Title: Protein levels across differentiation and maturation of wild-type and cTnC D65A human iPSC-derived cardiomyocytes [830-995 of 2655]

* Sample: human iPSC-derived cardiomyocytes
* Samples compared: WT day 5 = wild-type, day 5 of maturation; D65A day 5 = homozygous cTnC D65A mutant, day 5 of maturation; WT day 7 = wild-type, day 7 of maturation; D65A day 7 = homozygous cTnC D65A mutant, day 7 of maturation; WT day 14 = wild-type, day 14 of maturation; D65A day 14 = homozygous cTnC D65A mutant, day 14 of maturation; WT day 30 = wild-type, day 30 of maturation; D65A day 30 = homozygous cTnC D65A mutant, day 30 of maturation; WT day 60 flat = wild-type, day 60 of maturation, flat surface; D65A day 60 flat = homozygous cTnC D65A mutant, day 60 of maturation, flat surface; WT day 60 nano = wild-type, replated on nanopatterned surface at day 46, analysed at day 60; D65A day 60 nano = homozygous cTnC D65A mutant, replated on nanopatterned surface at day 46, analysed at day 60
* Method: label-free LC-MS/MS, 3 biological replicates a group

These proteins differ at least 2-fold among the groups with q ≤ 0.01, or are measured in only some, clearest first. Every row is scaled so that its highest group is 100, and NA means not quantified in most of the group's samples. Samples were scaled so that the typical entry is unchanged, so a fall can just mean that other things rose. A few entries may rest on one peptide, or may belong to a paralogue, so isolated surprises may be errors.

Gene name	WT day 5	D65A day 5	WT day 7	D65A day 7	WT day 14	D65A day 14	WT day 30	D65A day 30	WT day 60 flat	D65A day 60 flat	WT day 60 nano	D65A day 60 nano
MRPS18C	6	9	3	7	28	23	14	24	60	73	26	100
ANGEL2	100	74	79	73	53	50	8	15	11	35	15	9
CRELD1	12	12	27	24	35	31	18	47	25	100	24	43
SLIT3	8	67	7	57	18	56	23	64	41	100	27	68
CMSS1	71	64	100	68	45	27	26	29	21	24	26	9
REEP6	15	5	19	8	100	58	28	19	10	15	56	11
TAX1BP3	21	27	24	40	41	46	82	74	98	63	67	100
RSC1A1	4	17	16	22	20	49	100	57	44	NA	51	49
VRK1	100	87	96	84	38	28	18	35	14	20	23	10
BCL9	89	77	100	37	20	20	14	15	12	NA	14	10
PSPH	22	89	17	14	42	25	2	6	9	48	23	100
VDAC3	19	18	14	21	38	33	43	31	100	34	55	53
TMX4	19	19	21	34	37	45	57	55	80	100	72	65
HCN1	7	NA	NA	NA	NA	28	100	96	64	59	46	22
OGDH	15	11	14	21	37	40	60	41	100	39	78	42
PLS1	57	38	81	68	100	53	16	9	8	11	31	11
DUSP6	86	89	96	100	7	44	NA	NA	NA	NA	NA	17
NPM1	100	88	78	70	58	44	38	35	26	26	30	28
FOXJ3	66	47	100	48	66	88	NA	40	24	15	16	2
COPS9	7	13	7	7	8	23	66	34	100	9	48	31
PDGFRB	14	100	6	16	9	6	3	NA	NA	27	6	6
EP400	77	66	100	57	17	23	7	17	15	33	12	6
USP13	14	11	15	17	22	37	91	71	68	51	100	60
BCAT1	49	100	45	80	68	12	6	8	32	11	25	10
COL12A1	3	4	NA	6	13	51	8	4	59	100	36	51
TUBB6	16	25	23	27	28	37	98	59	78	54	100	68
DDX56	100	65	45	36	22	16	30	19	14	15	14	17
ARHGEF2	71	100	81	70	40	34	10	32	34	36	27	26
EGFL7	3	7	8	12	39	100	25	32	49	46	37	17
PLCB4	6	NA	NA	14	13	13	42	69	45	67	30	100
MME	87	76	96	100	42	36	9	19	11	25	23	10
MYCBP2	14	5	5	6	30	18	30	60	92	37	34	100
HTRA2	23	10	21	29	47	53	48	66	63	98	100	67
HDAC1	100	80	61	71	46	22	21	29	24	31	17	13
TANGO2	10	NA	9	10	16	NA	100	74	63	75	80	50
MPPE1	7	13	52	29	50	74	49	100	28	78	59	45
IFIT5	49	26	NA	33	16	80	2	41	71	100	24	34
TTF2	49	54	47	100	26	NA	7	6	NA	6	NA	NA
PRRC2C	22	100	17	18	1	NA	8	NA	NA	NA	4	22
BDH1	17	14	29	21	52	52	38	77	66	70	74	100
SYNJ2BP	18	22	3	38	45	30	58	61	100	64	77	82
KLHL21	8	9	24	16	9	19	69	100	62	62	83	80
TP53I3	15	23	3	18	17	19	38	61	33	54	35	100
PPT1	100	87	71	53	39	27	28	33	28	43	29	27
TK1	100	70	85	46	25	18	26	15	17	22	18	19
IDUA	11	11	13	7	20	10	28	38	20	52	24	100
TAF1L	96	100	17	76	9	11	7	10	7	8	8	5
WNT5A	26	99	35	100	21	41	5	15	44	34	NA	7
PGPEP1	15	2	9	19	43	92	58	100	51	82	24	64
DCAF13	100	63	72	51	93	39	2	39	19	5	25	33
SBNO1	100	52	84	42	28	48	9	12	5	30	15	13
ACADM	16	13	19	19	23	32	80	49	96	41	100	61
PALLD	13	25	19	34	36	35	48	32	100	67	67	88
FAM118B	100	82	78	82	48	22	12	13	6	28	44	13
BZW1	100	81	88	88	64	55	24	25	9	23	27	31
SRPK1	100	97	83	100	59	45	13	27	34	50	24	20
ABHD6	25	4	35	19	37	47	NA	31	100	4	61	22
PAK1IP1	100	43	64	83	29	38	13	21	6	22	19	5
PPP2R1B	54	100	63	49	30	24	22	4	24	26	21	12
MAP2K7	76	54	86	65	84	100	27	6	10	34	11	4
YBX1	45	100	52	70	14	8	51	22	42	9	25	39
CORO2B	12	8	NA	2	NA	17	NA	36	28	25	35	100
NAV1	7	11	15	16	4	29	92	83	83	49	100	96
ACAT2	92	49	100	69	72	57	40	26	18	49	65	56
CTSC	100	70	79	53	63	40	25	37	12	19	17	16
LIMD2	100	19	77	29	38	NA	NA	3	NA	4	NA	NA
UBR3	4	4	34	17	20	41	74	78	100	53	62	75
S100A10	4	30	7	29	37	13	29	26	46	45	72	100
NDUFS8	17	18	19	24	35	51	81	61	100	41	77	73
TRMT6	100	52	99	65	9	26	31	40	19	5	33	36
OR1E3	22	9	25	11	27	27	86	46	82	70	100	72
OSBPL1A	81	40	69	54	64	53	5	65	10	100	55	65
CFAP298	51	32	100	32	19	19	6	10	38	7	16	2
FSD1L	3	NA	NA	NA	NA	4	63	34	100	7	9	26
EXOSC8	89	100	64	68	45	32	7	10	22	5	8	17
EPB41	62	100	55	6	13	15	4	3	10	11	13	14
MEMO1	18	18	14	16	24	23	80	75	100	73	44	52
G3BP1	100	85	76	67	28	29	27	40	19	21	29	24
CALCOCO1	NA	34	7	NA	5	30	49	17	100	37	38	67
PPP1R12C	7	8	16	10	24	38	47	42	85	31	100	71
ERCC8	6	7	9	4	5	NA	100	36	NA	2	NA	79
PPFIBP2	98	21	95	24	100	47	NA	NA	NA	32	NA	4
DNA2	12	12	15	11	20	43	68	78	33	64	100	57
LAMA5	17	9	11	21	82	100	56	31	65	63	56	45
FMNL3	57	58	81	100	74	44	NA	5	7	58	4	23
MRM3	70	40	100	50	72	34	6	44	43	10	28	13
LPP	7	42	16	32	21	23	39	40	88	97	32	100
SNX24	10	16	15	27	36	55	54	49	100	57	66	61
CHKB	NA	NA	NA	2	12	18	17	63	29	100	55	65
CHD8	100	66	75	78	33	45	19	21	13	11	14	12
ATP5ME	6	4	9	6	12	6	57	8	100	2	21	15
ORC2	96	100	83	43	28	44	15	21	10	7	19	20
DIAPH3	100	57	80	69	NA	4	10	9	4	12	11	14
SMTNL2	7	12	17	18	48	56	100	83	28	42	35	65
GEMIN7	30	100	71	49	84	20	16	NA	7	3	NA	11
RANBP1	90	100	83	66	80	38	9	38	18	30	30	27
PDHX	16	13	27	18	38	51	60	48	100	25	60	56
RAB2A	27	12	23	23	73	60	42	49	56	100	70	50
NUP107	100	76	69	53	66	54	16	20	20	18	18	11
PLEKHA5	46	100	26	34	29	54	29	38	35	8	12	50
CLIC4	23	30	13	29	26	33	42	37	78	62	49	100
CHAF1A	100	66	61	40	7	NA	NA	5	NA	4	NA	14
CROCC	91	100	87	68	28	52	29	23	20	16	40	7
KLHL22	15	8	24	26	35	39	57	61	66	100	51	69
ARHGAP31	NA	NA	5	NA	NA	55	75	65	100	82	89	53
PAK1	92	89	80	79	100	69	27	40	14	21	32	6
FHIT	4	60	5	15	89	33	63	56	100	57	36	65
PRKACB	7	9	17	35	20	64	52	88	94	63	100	91
CKB	24	14	79	31	100	44	18	16	10	13	20	20
GSTM4	29	12	27	27	26	57	67	74	50	75	74	100
SSRP1	81	100	77	79	59	38	21	24	15	26	17	20
CST4	97	55	60	21	8	8	4	20	100	3	18	6
MAP1A	15	19	30	35	10	66	100	78	24	34	78	94
RPP30	64	100	95	87	48	41	35	46	16	7	28	21
RAPH1	23	12	24	6	53	47	66	49	74	100	98	93
CENPF	100	89	84	64	33	18	11	9	8	10	8	26
UTP25	100	78	67	63	55	65	10	8	9	46	25	12
PM20D2	10	5	14	9	27	46	51	53	100	80	54	57
BLVRB	15	19	11	16	27	34	50	26	100	40	32	59
RDH10	22	22	34	17	39	32	76	66	89	100	94	90
GRK2	8	4	65	29	100	34	88	46	NA	23	15	71
TSR1	100	45	85	59	45	51	24	26	18	19	22	16
TAGLN2	72	45	67	71	100	85	11	21	16	75	43	53
TRPM4	6	4	5	18	100	96	39	42	27	69	41	14
DOCK1	100	76	89	79	72	37	4	15	13	38	36	27
MMP14	56	40	76	51	100	66	7	15	14	22	17	29
AAAS	62	52	100	56	54	55	13	19	19	14	9	9
NDUFA11	22	10	10	18	32	23	41	34	100	45	48	49
LAP3	33	22	37	32	43	54	82	100	68	53	59	58
NIPBL	100	68	79	73	64	57	17	49	12	68	21	20
PVR	10	7	22	5	30	23	51	32	40	55	99	100
MALT1	66	41	66	100	41	32	25	41	6	32	26	18
UNC45A	100	86	86	78	57	53	13	27	17	37	27	29
PKP2	9	14	13	19	18	23	100	42	90	25	39	29
SLU7	83	100	66	NA	NA	55	12	9	NA	21	14	10
ASCC3	53	53	100	81	97	48	70	81	11	67	64	45
TMED3	72	23	58	42	70	72	4	37	3	100	50	58
PI4KA	18	9	23	21	35	63	17	76	54	100	33	49
LPCAT2	NA	NA	NA	8	23	14	14	8	9	100	9	83
ANKRD17	100	38	94	48	37	18	13	16	8	18	21	18
POGK	74	100	35	96	32	16	9	8	11	7	6	12
CPPED1	5	16	5	25	22	23	57	97	14	75	37	100
RANBP6	20	11	29	13	24	63	47	57	42	50	100	35
SAAL1	100	38	54	55	14	50	11	15	16	42	16	5
PATJ	58	49	100	67	66	13	NA	4	NA	NA	13	NA
TPM3	99	100	75	69	66	32	14	15	52	56	31	51
SETD1A	84	100	31	59	32	100	NA	5	53	14	16	NA
SUMF2	35	95	36	100	38	28	4	18	21	26	9	23
DDI2	64	100	41	58	44	10	8	NA	10	4	NA	14
MTA3	100	80	57	48	32	22	25	15	13	19	10	15
DBT	21	21	17	20	37	40	53	57	100	60	73	88
NUP37	87	62	100	44	95	65	24	13	15	12	22	10
CHD1L	40	100	23	43	14	4	NA	3	2	NA	NA	NA
PLIN2	45	100	25	16	50	17	81	34	13	6	29	9
ACACA	72	52	91	100	57	54	20	28	17	22	34	25
RRM2	100	67	76	42	13	24	15	7	10	8	31	20
ARSL	44	29	100	25	34	41	NA	7	NA	15	NA	9
NDUFS3	19	11	18	18	26	25	54	88	75	58	100	66
PUM3	77	60	100	73	52	45	11	32	14	31	15	24
RELA	23	25	17	25	59	52	100	67	89	90	67	83
PRDX5	17	15	25	21	43	62	96	73	100	48	95	79
HECW1	55	39	100	85	57	48	11	13	11	19	33	14
ECSIT	11	21	12	27	33	41	52	53	100	39	74	84
USP10	60	100	33	74	27	15	22	14	14	12	15	16
B2M	17	10	15	18	25	22	53	32	51	36	100	66
BPNT1	9	14	8	20	29	31	56	60	100	68	42	72